Lung proteome of wild-type and Vcan heterozygous mice given bleomycin or saline

Whole lungs were taken from wild-type mice and from mice lacking one copy of the versican gene (Vcan+/-), each given either saline or bleomycin. Bleomycin is a DNA-damaging anticancer drug that injures the lung and is the standard mouse model of pulmonary fibrosis. Versican is a large hyaluronan-binding proteoglycan of the extracellular matrix, and it helps shape how collagen fibrils assemble. Versican is often thought to promote fibrosis, but in this study lowering it made bleomycin fibrosis worse, which suggests it acts as a brake on fibrosis. Comparing the four groups shows how reduced versican alters the lung's response to injury.

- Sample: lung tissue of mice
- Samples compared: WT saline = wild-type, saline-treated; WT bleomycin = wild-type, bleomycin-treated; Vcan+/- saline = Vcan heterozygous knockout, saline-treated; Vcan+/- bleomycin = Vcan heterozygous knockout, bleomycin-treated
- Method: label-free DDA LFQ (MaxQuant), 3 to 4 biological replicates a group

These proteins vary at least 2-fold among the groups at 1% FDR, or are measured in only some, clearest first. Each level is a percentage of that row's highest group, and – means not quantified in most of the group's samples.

- Tenascin (Tnc); WT saline = <1, WT bleomycin = 16, Vcan+/- saline = <1, Vcan+/- bleomycin = 100
- Cathepsin S (Ctss); WT saline = 2, WT bleomycin = 44, Vcan+/- saline = 3, Vcan+/- bleomycin = 100
- Coagulation factor XIII A chain (F13a1); WT saline = 2, WT bleomycin = 27, Vcan+/- saline = 4, Vcan+/- bleomycin = 100
- Stimulator of interferon genes protein (Sting1); WT saline = 6, WT bleomycin = 30, Vcan+/- saline = 7, Vcan+/- bleomycin = 100
- Fibrinogen beta chain (Fgb); WT saline = 12, WT bleomycin = 29, Vcan+/- saline = 6, Vcan+/- bleomycin = 100
- Fibrinogen gamma chain (Fgg); WT saline = 10, WT bleomycin = 24, Vcan+/- saline = 6, Vcan+/- bleomycin = 100
- Reticulocalbin-3 (Rcn3); WT saline = 7, WT bleomycin = 33, Vcan+/- saline = 8, Vcan+/- bleomycin = 100
- Fibrinogen alpha chain (Fga); WT saline = 16, WT bleomycin = 39, Vcan+/- saline = 7, Vcan+/- bleomycin = 100
- Macrophage mannose receptor 1 (Mrc1); WT saline = 5, WT bleomycin = 30, Vcan+/- saline = 10, Vcan+/- bleomycin = 100
- Latent-transforming growth factor beta-binding protein 2 (Ltbp2); WT saline = 9, WT bleomycin = 32, Vcan+/- saline = 3, Vcan+/- bleomycin = 100
- Cartilage-associated protein (Crtap); WT saline = 7, WT bleomycin = 15, Vcan+/- saline = 7, Vcan+/- bleomycin = 100
- Uteroglobin (Scgb1a1); WT saline = 100, WT bleomycin = 22, Vcan+/- saline = 64, Vcan+/- bleomycin = 3
- Immunoglobulin heavy constant alpha (Igha); WT saline = 6, WT bleomycin = 100, Vcan+/- saline = 3, Vcan+/- bleomycin = 32
- Lysosomal protective protein (Ctsa); WT saline = 11, WT bleomycin = 38, Vcan+/- saline = 16, Vcan+/- bleomycin = 100
- V-type proton ATPase subunit a (Tcirg1); WT saline = 9, WT bleomycin = 52, Vcan+/- saline = 13, Vcan+/- bleomycin = 100
- Integrin alpha-X (Itgax); WT saline = 8, WT bleomycin = 37, Vcan+/- saline = 10, Vcan+/- bleomycin = 100
- UDP-glucuronosyltransferase 1A7 (Ugt1a7); WT saline = 7, WT bleomycin = 18, Vcan+/- saline = 7, Vcan+/- bleomycin = 100
- 15-hydroxyprostaglandin dehydrogenase [NAD(+)] (Hpgd); WT saline = 100, WT bleomycin = 44, Vcan+/- saline = 93, Vcan+/- bleomycin = 10
- Coactosin-like protein (Cotl1); WT saline = 10, WT bleomycin = 55, Vcan+/- saline = 15, Vcan+/- bleomycin = 100
- Fibronectin (Fn1); WT saline = 18, WT bleomycin = 49, Vcan+/- saline = 13, Vcan+/- bleomycin = 100
- Guanine nucleotide-binding protein G(I)/G(S)/G(O) subunit gamma-2 (Gng2); WT saline = 100, WT bleomycin = 10, Vcan+/- saline = 81, Vcan+/- bleomycin = 6
- Complement C1q subcomponent subunit B (C1qb); WT saline = 18, WT bleomycin = 46, Vcan+/- saline = 11, Vcan+/- bleomycin = 100
- Histidine-rich glycoprotein (Hrg); WT saline = 7, WT bleomycin = 64, Vcan+/- saline = 9, Vcan+/- bleomycin = 100
- Adipocyte enhancer-binding protein 1 (Aebp1); WT saline = 12, WT bleomycin = 17, Vcan+/- saline = 10, Vcan+/- bleomycin = 100
- Alpha-2-antiplasmin (Serpinf2); WT saline = 11, WT bleomycin = 34, Vcan+/- saline = 7, Vcan+/- bleomycin = 100
- Macrophage-expressed gene 1 protein (Mpeg1); WT saline = 12, WT bleomycin = 39, Vcan+/- saline = 11, Vcan+/- bleomycin = 100
- Galectin-3-binding protein (Lgals3bp); WT saline = 10, WT bleomycin = 56, Vcan+/- saline = 23, Vcan+/- bleomycin = 100
- Hemopexin (Hpx); WT saline = 9, WT bleomycin = 100, Vcan+/- saline = 15, Vcan+/- bleomycin = 90
- Beta-hexosaminidase subunit beta (Hexb); WT saline = 14, WT bleomycin = 34, Vcan+/- saline = 15, Vcan+/- bleomycin = 100
- Band 4.1-like protein 4B (Epb41l4b); WT saline = 100, WT bleomycin = –, Vcan+/- saline = 88, Vcan+/- bleomycin = 12
- Collagen alpha-1(XV) chain (Col15a1); WT saline = 13, WT bleomycin = 38, Vcan+/- saline = 11, Vcan+/- bleomycin = 100
- Protein FAM3C (Fam3c); WT saline = 19, WT bleomycin = 82, Vcan+/- saline = 25, Vcan+/- bleomycin = 100
- EGF-containing fibulin-like extracellular matrix protein 2 (Efemp2); WT saline = 24, WT bleomycin = 100, Vcan+/- saline = 12, Vcan+/- bleomycin = 65
- Galectin-1 (Lgals1); WT saline = 15, WT bleomycin = 35, Vcan+/- saline = 20, Vcan+/- bleomycin = 100
- Serine protease inhibitor A3M (Serpina3m); WT saline = –, WT bleomycin = 82, Vcan+/- saline = 16, Vcan+/- bleomycin = 100
- Protein PALS1 (Pals1); WT saline = 94, WT bleomycin = 40, Vcan+/- saline = 100, Vcan+/- bleomycin = 19
- EH domain-containing protein 3 (Ehd3); WT saline = 43, WT bleomycin = 14, Vcan+/- saline = 100, Vcan+/- bleomycin = –
- Cation-independent mannose-6-phosphate receptor (Igf2r); WT saline = 17, WT bleomycin = 76, Vcan+/- saline = 30, Vcan+/- bleomycin = 100
- Tyrosine-protein phosphatase non-receptor type 6 (Ptpn6); WT saline = 23, WT bleomycin = 37, Vcan+/- saline = 12, Vcan+/- bleomycin = 100
- Dynein light chain 2, cytoplasmic (Dynll2); WT saline = 100, WT bleomycin = 29, Vcan+/- saline = 99, Vcan+/- bleomycin = 17
- Cathepsin B (Ctsb); WT saline = 22, WT bleomycin = 66, Vcan+/- saline = 34, Vcan+/- bleomycin = 100
- Bcl-2 homologous antagonist/killer (Bak1); WT saline = 17, WT bleomycin = 88, Vcan+/- saline = 33, Vcan+/- bleomycin = 100
- Guanine nucleotide-binding protein G(I)/G(S)/G(O) subunit gamma-12 (Gng12); WT saline = 100, WT bleomycin = 22, Vcan+/- saline = 86, Vcan+/- bleomycin = 23
- Aquaporin-1 (Aqp1); WT saline = 100, WT bleomycin = 38, Vcan+/- saline = 62, Vcan+/- bleomycin = 22
- Scavenger receptor class B member 1 (Scarb1); WT saline = 30, WT bleomycin = 46, Vcan+/- saline = 22, Vcan+/- bleomycin = 100
- Peptidyl-prolyl cis-trans isomerase FKBP3 (Fkbp3); WT saline = 27, WT bleomycin = 40, Vcan+/- saline = 18, Vcan+/- bleomycin = 100
- Xaa-Pro aminopeptidase 2 (Xpnpep2); WT saline = 100, WT bleomycin = 29, Vcan+/- saline = 51, Vcan+/- bleomycin = 16
- Histone H1.3 (H1-3); WT saline = 100, WT bleomycin = 51, Vcan+/- saline = 45, Vcan+/- bleomycin = 18
- Histone H1.4 (H1-4); WT saline = 100, WT bleomycin = 47, Vcan+/- saline = 69, Vcan+/- bleomycin = 23
- Tubulin polymerization-promoting protein family member 3 (Tppp3); WT saline = 93, WT bleomycin = 46, Vcan+/- saline = 100, Vcan+/- bleomycin = 25
- Periaxin (Prx); WT saline = 100, WT bleomycin = 35, Vcan+/- saline = 96, Vcan+/- bleomycin = 27
- Tensin-1 (Tns1); WT saline = 98, WT bleomycin = 36, Vcan+/- saline = 100, Vcan+/- bleomycin = 26
- Beta-1-syntrophin (Sntb1); WT saline = 100, WT bleomycin = 51, Vcan+/- saline = 89, Vcan+/- bleomycin = 19
- LIM and senescent cell antigen-like-containing domain protein 2 (Lims2); WT saline = 100, WT bleomycin = 22, Vcan+/- saline = 47, Vcan+/- bleomycin = 25
- 5'-3' exonuclease PLD4 (Pld4); WT saline = 33, WT bleomycin = 100, Vcan+/- saline = 26, Vcan+/- bleomycin = 95
- Beta-glucuronidase (Gusb); WT saline = 21, WT bleomycin = 50, Vcan+/- saline = 20, Vcan+/- bleomycin = 100
- Complement C1q subcomponent subunit C (C1qc); WT saline = –, WT bleomycin = 93, Vcan+/- saline = 18, Vcan+/- bleomycin = 100
- Inhibitor of nuclear factor kappa-B kinase-interacting protein (Ikbip); WT saline = 21, WT bleomycin = 47, Vcan+/- saline = 18, Vcan+/- bleomycin = 100
- Carbonic anhydrase 4 (Ca4); WT saline = 100, WT bleomycin = 32, Vcan+/- saline = 81, Vcan+/- bleomycin = 26
- Prolyl 3-hydroxylase 1 (P3h1); WT saline = 17, WT bleomycin = 36, Vcan+/- saline = 60, Vcan+/- bleomycin = 100
- Lysosomal alpha-mannosidase (Man2b1); WT saline = 25, WT bleomycin = 73, Vcan+/- saline = 22, Vcan+/- bleomycin = 100
- C-type lectin domain family 7 member A (Clec7a); WT saline = –, WT bleomycin = 36, Vcan+/- saline = 19, Vcan+/- bleomycin = 100
- Indolethylamine N-methyltransferase (Inmt); WT saline = 85, WT bleomycin = 34, Vcan+/- saline = 100, Vcan+/- bleomycin = 28
- Hydroxymethylglutaryl-CoA lyase, mitochondrial (Hmgcl); WT saline = 29, WT bleomycin = 100, Vcan+/- saline = 20, Vcan+/- bleomycin = 82
- Cathepsin D (Ctsd); WT saline = 28, WT bleomycin = 87, Vcan+/- saline = 28, Vcan+/- bleomycin = 100
- Polypeptide N-acetylgalactosaminyltransferase 2 (Galnt2); WT saline = 18, WT bleomycin = 34, Vcan+/- saline = 28, Vcan+/- bleomycin = 100
- Procollagen-lysine,2-oxoglutarate 5-dioxygenase 1 (Plod1); WT saline = 22, WT bleomycin = 57, Vcan+/- saline = 30, Vcan+/- bleomycin = 100
- CD180 antigen (Cd180); WT saline = 17, WT bleomycin = 39, Vcan+/- saline = 20, Vcan+/- bleomycin = 100
- Synemin (Synm); WT saline = 93, WT bleomycin = 48, Vcan+/- saline = 100, Vcan+/- bleomycin = 20
- Pro-cathepsin H (Ctsh); WT saline = 24, WT bleomycin = 65, Vcan+/- saline = 31, Vcan+/- bleomycin = 100
- Prostaglandin reductase-3 (Ptgr3); WT saline = 62, WT bleomycin = 90, Vcan+/- saline = 30, Vcan+/- bleomycin = 100
- Integrin beta-5 (Itgb5); WT saline = 26, WT bleomycin = 73, Vcan+/- saline = 36, Vcan+/- bleomycin = 100
- Unconventional myosin-Ig (Myo1g); WT saline = 21, WT bleomycin = 50, Vcan+/- saline = 18, Vcan+/- bleomycin = 100
- EH domain-containing protein 4 (Ehd4); WT saline = 100, WT bleomycin = 31, Vcan+/- saline = 92, Vcan+/- bleomycin = 31
- Thrombomodulin (Thbd); WT saline = 100, WT bleomycin = 70, Vcan+/- saline = 68, Vcan+/- bleomycin = 26
- Sialoadhesin (Siglec1); WT saline = 21, WT bleomycin = 53, Vcan+/- saline = 22, Vcan+/- bleomycin = 100
- Delta-1-pyrroline-5-carboxylate synthase (Aldh18a1); WT saline = –, WT bleomycin = 56, Vcan+/- saline = 24, Vcan+/- bleomycin = 100
- Cytochrome P450 4B1 (Cyp4b1); WT saline = 100, WT bleomycin = 37, Vcan+/- saline = 100, Vcan+/- bleomycin = 31
- Calcitonin gene-related peptide type 1 receptor (Calcrl); WT saline = 100, WT bleomycin = 41, Vcan+/- saline = 59, Vcan+/- bleomycin = 22
- F-actin-uncapping protein LRRC16A (Carmil1); WT saline = 81, WT bleomycin = 23, Vcan+/- saline = 100, Vcan+/- bleomycin = 27
- Protein MAL2 (Mal2); WT saline = 100, WT bleomycin = 65, Vcan+/- saline = 92, Vcan+/- bleomycin = 24
- Phosphoenolpyruvate carboxykinase [GTP], mitochondrial (Pck2); WT saline = 32, WT bleomycin = 71, Vcan+/- saline = 34, Vcan+/- bleomycin = 100
- NADPH--cytochrome P450 reductase (Por); WT saline = 100, WT bleomycin = 45, Vcan+/- saline = 96, Vcan+/- bleomycin = 34
- Multifunctional procollagen lysine hydroxylase and glycosyltransferase LH3 (Plod3); WT saline = 20, WT bleomycin = 46, Vcan+/- saline = 29, Vcan+/- bleomycin = 100
- Flavin-containing monooxygenase 3 (Fmo3); WT saline = 100, WT bleomycin = 28, Vcan+/- saline = 92, Vcan+/- bleomycin = 28
- Peptidyl-prolyl cis-trans isomerase C (Ppic); WT saline = 21, WT bleomycin = 48, Vcan+/- saline = 25, Vcan+/- bleomycin = 100
- H-2 class II histocompatibility antigen, E-S beta chain (H2-Eb1); WT saline = 23, WT bleomycin = 100, Vcan+/- saline = 23, Vcan+/- bleomycin = 73
- Tensin-2 (Tns2); WT saline = 100, WT bleomycin = 28, Vcan+/- saline = 98, Vcan+/- bleomycin = 21
- Dipeptidyl peptidase 4 (Dpp4); WT saline = 100, WT bleomycin = 49, Vcan+/- saline = 94, Vcan+/- bleomycin = 34
- A-kinase anchor protein 5 (Akap5); WT saline = 100, WT bleomycin = 43, Vcan+/- saline = 98, Vcan+/- bleomycin = 34
- Guanine nucleotide-binding protein G(o) subunit alpha (Gnao1); WT saline = 100, WT bleomycin = 38, Vcan+/- saline = 81, Vcan+/- bleomycin = 26
- InaD-like protein (Patj); WT saline = 100, WT bleomycin = 34, Vcan+/- saline = 87, Vcan+/- bleomycin = 25
- Carbonyl reductase [NADPH] 2 (Cbr2); WT saline = 96, WT bleomycin = 52, Vcan+/- saline = 100, Vcan+/- bleomycin = 28
- Annexin A9 (Anxa9); WT saline = 86, WT bleomycin = 45, Vcan+/- saline = 100, Vcan+/- bleomycin = 26
- Advanced glycosylation end product-specific receptor (Ager); WT saline = 100, WT bleomycin = 54, Vcan+/- saline = 95, Vcan+/- bleomycin = 32
- Methyltransferase like 7A1 (Tmt1a); WT saline = 90, WT bleomycin = 46, Vcan+/- saline = 100, Vcan+/- bleomycin = 35
- Transmembrane emp24 domain-containing protein 3 (Tmed3); WT saline = 25, WT bleomycin = 41, Vcan+/- saline = 34, Vcan+/- bleomycin = 100
- Junction plakoglobin (Jup); WT saline = 73, WT bleomycin = 47, Vcan+/- saline = 100, Vcan+/- bleomycin = 26
- Succinyl-CoA:3-ketoacid coenzyme A transferase 1, mitochondrial (Oxct1); WT saline = 27, WT bleomycin = 89, Vcan+/- saline = 31, Vcan+/- bleomycin = 100
- Formin-like protein 1 (Fmnl1); WT saline = 34, WT bleomycin = 46, Vcan+/- saline = 29, Vcan+/- bleomycin = 100
- KN motif and ankyrin repeat domain-containing protein 3 (Kank3); WT saline = 100, WT bleomycin = 46, Vcan+/- saline = 86, Vcan+/- bleomycin = 35
- N(G),N(G)-dimethylarginine dimethylaminohydrolase 1 (Ddah1); WT saline = 100, WT bleomycin = 66, Vcan+/- saline = 84, Vcan+/- bleomycin = 25
- Cytochrome b-245 light chain (Cyba); WT saline = 30, WT bleomycin = 32, Vcan+/- saline = 25, Vcan+/- bleomycin = 100
- Serine hydroxymethyltransferase, mitochondrial (Shmt2); WT saline = 25, WT bleomycin = 64, Vcan+/- saline = 26, Vcan+/- bleomycin = 100
- Voltage-gated hydrogen channel 1 (Hvcn1); WT saline = 35, WT bleomycin = 88, Vcan+/- saline = 28, Vcan+/- bleomycin = 100
- Myocardial zonula adherens protein (Myzap); WT saline = 100, WT bleomycin = 58, Vcan+/- saline = 86, Vcan+/- bleomycin = 35
- AHNAK nucleoprotein (Ahnak); WT saline = 100, WT bleomycin = 51, Vcan+/- saline = 99, Vcan+/- bleomycin = 40
- NADPH oxidase 2 (Cybb); WT saline = 34, WT bleomycin = 68, Vcan+/- saline = 35, Vcan+/- bleomycin = 100
- Serum paraoxonase/arylesterase 1 (Pon1); WT saline = 61, WT bleomycin = 32, Vcan+/- saline = 100, Vcan+/- bleomycin = 38
- Aquaporin-5 (Aqp5); WT saline = 100, WT bleomycin = 33, Vcan+/- saline = 53, Vcan+/- bleomycin = 29
- C-type lectin domain family 14 member A (Clec14a); WT saline = 100, WT bleomycin = 70, Vcan+/- saline = 93, Vcan+/- bleomycin = 27
- Dimethylaniline monooxygenase [N-oxide-forming] 2 (Fmo2); WT saline = 93, WT bleomycin = 48, Vcan+/- saline = 100, Vcan+/- bleomycin = 40
- Membrane-associated guanylate kinase, WW and PDZ domain-containing protein 3 (Magi3); WT saline = 93, WT bleomycin = 59, Vcan+/- saline = 100, Vcan+/- bleomycin = 27
- Cytochrome P450 2B10 (Cyp2b10); WT saline = 98, WT bleomycin = 49, Vcan+/- saline = 100, Vcan+/- bleomycin = 36
- Syntenin-1 (Sdcbp); WT saline = 38, WT bleomycin = 78, Vcan+/- saline = 33, Vcan+/- bleomycin = 100
- CCA tRNA nucleotidyltransferase 1, mitochondrial (Trnt1); WT saline = 100, WT bleomycin = 40, Vcan+/- saline = –, Vcan+/- bleomycin = 31
- Ephrin-B1 (Efnb1); WT saline = 97, WT bleomycin = 49, Vcan+/- saline = 100, Vcan+/- bleomycin = 31
- EH domain-containing protein 2 (Ehd2); WT saline = 100, WT bleomycin = 41, Vcan+/- saline = 94, Vcan+/- bleomycin = 40
- Stromal cell-derived factor 2-like protein 1 (Sdf2l1); WT saline = 36, WT bleomycin = 58, Vcan+/- saline = 32, Vcan+/- bleomycin = 100
- PALM2-AKAP2 fusion protein (Pakap); WT saline = 100, WT bleomycin = 44, Vcan+/- saline = 96, Vcan+/- bleomycin = 37
- Metalloreductase STEAP4 (Steap4); WT saline = 31, WT bleomycin = 100, Vcan+/- saline = 35, Vcan+/- bleomycin = 77
- Transmembrane and coiled-coil domains protein 2 (Tmcc2); WT saline = 100, WT bleomycin = 58, Vcan+/- saline = 85, Vcan+/- bleomycin = 38
- Disabled homolog 2 (Dab2); WT saline = 33, WT bleomycin = 64, Vcan+/- saline = 34, Vcan+/- bleomycin = 100
- Dipeptidyl peptidase 1 (Ctsc); WT saline = 36, WT bleomycin = 100, Vcan+/- saline = 42, Vcan+/- bleomycin = 94
- Extracellular matrix protein 1 (Ecm1); WT saline = 96, WT bleomycin = 95, Vcan+/- saline = 29, Vcan+/- bleomycin = 100
- Tight junction protein 2 (Tjp2); WT saline = 100, WT bleomycin = 56, Vcan+/- saline = 96, Vcan+/- bleomycin = 38
- Apolipoprotein A-I (Apoa1); WT saline = 44, WT bleomycin = 70, Vcan+/- saline = 30, Vcan+/- bleomycin = 100
- Tyrosine-protein kinase SYK (Syk); WT saline = 44, WT bleomycin = 55, Vcan+/- saline = 30, Vcan+/- bleomycin = 100
- Dephospho-CoA kinase domain-containing protein (Dcakd); WT saline = 35, WT bleomycin = 80, Vcan+/- saline = 35, Vcan+/- bleomycin = 100
- Amine oxidase [flavin-containing] B (Maob); WT saline = 89, WT bleomycin = 48, Vcan+/- saline = 100, Vcan+/- bleomycin = 39
- Caveolae-associated protein 1 (Cavin1); WT saline = 90, WT bleomycin = 51, Vcan+/- saline = 100, Vcan+/- bleomycin = 39
- Receptor expression-enhancing protein 6 (Reep6); WT saline = 88, WT bleomycin = 35, Vcan+/- saline = 100, Vcan+/- bleomycin = 33
- Neprilysin (Mme); WT saline = 95, WT bleomycin = 46, Vcan+/- saline = 100, Vcan+/- bleomycin = 37
- Ras-related protein Rab-12 (Rab12); WT saline = 100, WT bleomycin = 49, Vcan+/- saline = 85, Vcan+/- bleomycin = 39
- Integrin beta-2 (Itgb2); WT saline = 48, WT bleomycin = 84, Vcan+/- saline = 37, Vcan+/- bleomycin = 100
- H2B.U histone 2 (H2bu2/H2bc26/H2bc21); WT saline = 100, WT bleomycin = 61, Vcan+/- saline = 93, Vcan+/- bleomycin = 40
- Tropomodulin-1 (Tmod1); WT saline = 100, WT bleomycin = 48, Vcan+/- saline = 94, Vcan+/- bleomycin = 32
- Macrophage-capping protein (Capg); WT saline = 43, WT bleomycin = 82, Vcan+/- saline = 38, Vcan+/- bleomycin = 100
- Plasmalemma vesicle-associated protein (Plvap); WT saline = 100, WT bleomycin = 54, Vcan+/- saline = 88, Vcan+/- bleomycin = 37
- CD48 antigen (Cd48); WT saline = 47, WT bleomycin = 82, Vcan+/- saline = 36, Vcan+/- bleomycin = 100
- Flavin-containing monooxygenase 1 (Fmo1); WT saline = 93, WT bleomycin = 44, Vcan+/- saline = 100, Vcan+/- bleomycin = 45
- CD166 antigen (Alcam); WT saline = 100, WT bleomycin = 59, Vcan+/- saline = 97, Vcan+/- bleomycin = 45
- LIM zinc-binding domain-containing Nebulette (Nebl); WT saline = 100, WT bleomycin = 52, Vcan+/- saline = 79, Vcan+/- bleomycin = 38
- Galectin-3 (Lgals3); WT saline = 38, WT bleomycin = 72, Vcan+/- saline = 44, Vcan+/- bleomycin = 100
- Caveolae-associated protein 2 (Cavin2); WT saline = 100, WT bleomycin = 73, Vcan+/- saline = 97, Vcan+/- bleomycin = 39
- Focal adhesion kinase 1 (Ptk2); WT saline = 100, WT bleomycin = 49, Vcan+/- saline = 88, Vcan+/- bleomycin = 39
- cAMP-dependent protein kinase type II-alpha regulatory subunit (Prkar2a); WT saline = 100, WT bleomycin = 41, Vcan+/- saline = 94, Vcan+/- bleomycin = 39
- Translocating chain-associated membrane protein 1 (Tram1); WT saline = 37, WT bleomycin = 87, Vcan+/- saline = 56, Vcan+/- bleomycin = 100
- Myosin-14 (Myh14); WT saline = 100, WT bleomycin = 62, Vcan+/- saline = 94, Vcan+/- bleomycin = 42
- Methyl-CpG-binding protein 2 (Mecp2); WT saline = 94, WT bleomycin = 51, Vcan+/- saline = 100, Vcan+/- bleomycin = 42
- Signal peptidase complex subunit 3 (Spcs3); WT saline = 42, WT bleomycin = 74, Vcan+/- saline = 52, Vcan+/- bleomycin = 100
- Heterogeneous nuclear ribonucleoprotein D0 (Hnrnpd); WT saline = 38, WT bleomycin = 100, Vcan+/- saline = 61, Vcan+/- bleomycin = 46
- Coronin-1A (Coro1a); WT saline = 50, WT bleomycin = 73, Vcan+/- saline = 38, Vcan+/- bleomycin = 100
- Regulator of microtubule dynamics protein 2 (Rmdn2); WT saline = 96, WT bleomycin = 65, Vcan+/- saline = 100, Vcan+/- bleomycin = 39
- Cytochrome P450 2F2 (Cyp2f2); WT saline = 75, WT bleomycin = 49, Vcan+/- saline = 100, Vcan+/- bleomycin = 44
- High mobility group protein B2 (Hmgb2); WT saline = 45, WT bleomycin = 78, Vcan+/- saline = 41, Vcan+/- bleomycin = 100
- Cytoskeleton-associated protein 4 (Ckap4); WT saline = 49, WT bleomycin = 84, Vcan+/- saline = 45, Vcan+/- bleomycin = 100
- Platelet glycoprotein 4 (Cd36); WT saline = 100, WT bleomycin = 62, Vcan+/- saline = 79, Vcan+/- bleomycin = 46
- Short-chain specific acyl-CoA dehydrogenase, mitochondrial (Acads); WT saline = 40, WT bleomycin = 67, Vcan+/- saline = 50, Vcan+/- bleomycin = 100
- Peroxiredoxin-6 (Prdx6); WT saline = 86, WT bleomycin = 44, Vcan+/- saline = 100, Vcan+/- bleomycin = 46
- CD2-associated protein (Cd2ap); WT saline = 100, WT bleomycin = 46, Vcan+/- saline = 72, Vcan+/- bleomycin = 43
- Syntaxin-11 (Stx11); WT saline = 100, WT bleomycin = 77, Vcan+/- saline = 99, Vcan+/- bleomycin = 43
- Cdc42 effector protein 1 (Cdc42ep1); WT saline = 100, WT bleomycin = 53, Vcan+/- saline = 95, Vcan+/- bleomycin = 41
- Cadherin-13 (Cdh13); WT saline = 100, WT bleomycin = 48, Vcan+/- saline = 96, Vcan+/- bleomycin = 41
- Heterogeneous nuclear ribonucleoprotein H3 (Hnrnph3); WT saline = 69, WT bleomycin = 94, Vcan+/- saline = 100, Vcan+/- bleomycin = 45
- GTPase KRas (Kras/Hras); WT saline = 96, WT bleomycin = 68, Vcan+/- saline = 100, Vcan+/- bleomycin = 47
- Cingulin (Cgn); WT saline = 100, WT bleomycin = 62, Vcan+/- saline = 95, Vcan+/- bleomycin = 46
- Unconventional myosin-Ib (Myo1b); WT saline = 100, WT bleomycin = 56, Vcan+/- saline = 97, Vcan+/- bleomycin = 45
- Scaffold protein ILK (Ilk); WT saline = 100, WT bleomycin = 45, Vcan+/- saline = 91, Vcan+/- bleomycin = 47
- Y-box-binding protein 1 (Ybx1); WT saline = 42, WT bleomycin = 100, Vcan+/- saline = 52, Vcan+/- bleomycin = 68
- Sarcoplasmic/endoplasmic reticulum calcium ATPase 3 (Atp2a3); WT saline = 100, WT bleomycin = 63, Vcan+/- saline = 93, Vcan+/- bleomycin = 45
- Endoplasmic reticulum-Golgi intermediate compartment protein 2 (Ergic2); WT saline = 59, WT bleomycin = 100, Vcan+/- saline = 43, Vcan+/- bleomycin = 94
- Cysteine-rich protein 2 (Crip2); WT saline = 100, WT bleomycin = 58, Vcan+/- saline = 100, Vcan+/- bleomycin = 46
- Fibulin-1 (Fbln1); WT saline = 50, WT bleomycin = 100, Vcan+/- saline = 45, Vcan+/- bleomycin = 68
- Long-chain-fatty-acid--CoA ligase 1 (Acsl1); WT saline = 86, WT bleomycin = 55, Vcan+/- saline = 100, Vcan+/- bleomycin = 49
- Plastin-2 (Lcp1); WT saline = 56, WT bleomycin = 86, Vcan+/- saline = 49, Vcan+/- bleomycin = 100
- Syntaxin-7 (Stx7); WT saline = 100, WT bleomycin = 58, Vcan+/- saline = 76, Vcan+/- bleomycin = 47
- Major vault protein (Mvp); WT saline = 49, WT bleomycin = 76, Vcan+/- saline = 62, Vcan+/- bleomycin = 100
- Unconventional myosin-Ic (Myo1c); WT saline = 100, WT bleomycin = 54, Vcan+/- saline = 96, Vcan+/- bleomycin = 49
- Malectin (Mlec); WT saline = 48, WT bleomycin = 87, Vcan+/- saline = 53, Vcan+/- bleomycin = 100
- Utrophin (Utrn); WT saline = 100, WT bleomycin = 59, Vcan+/- saline = 85, Vcan+/- bleomycin = 50
- Lysosome-associated membrane glycoprotein 2 (Lamp2); WT saline = 49, WT bleomycin = 80, Vcan+/- saline = 55, Vcan+/- bleomycin = 100

Many of the rows peak in bleomycin-treated Vcan+/- lungs, among them tenascin-C, fibronectin, Ltbp2, collagen XV and the macrophage proteins Mrc1, Itgax, cathepsin S, C1qb and Mpeg1. They are lower but still raised in bleomycin-treated wild-type lungs. The club cell protein uteroglobin (Scgb1a1) and the prostaglandin-degrading enzyme Hpgd run the other way, while the rise in fibrinogen chains and other plasma proteins probably reflects vascular leak and blood in injured tissue.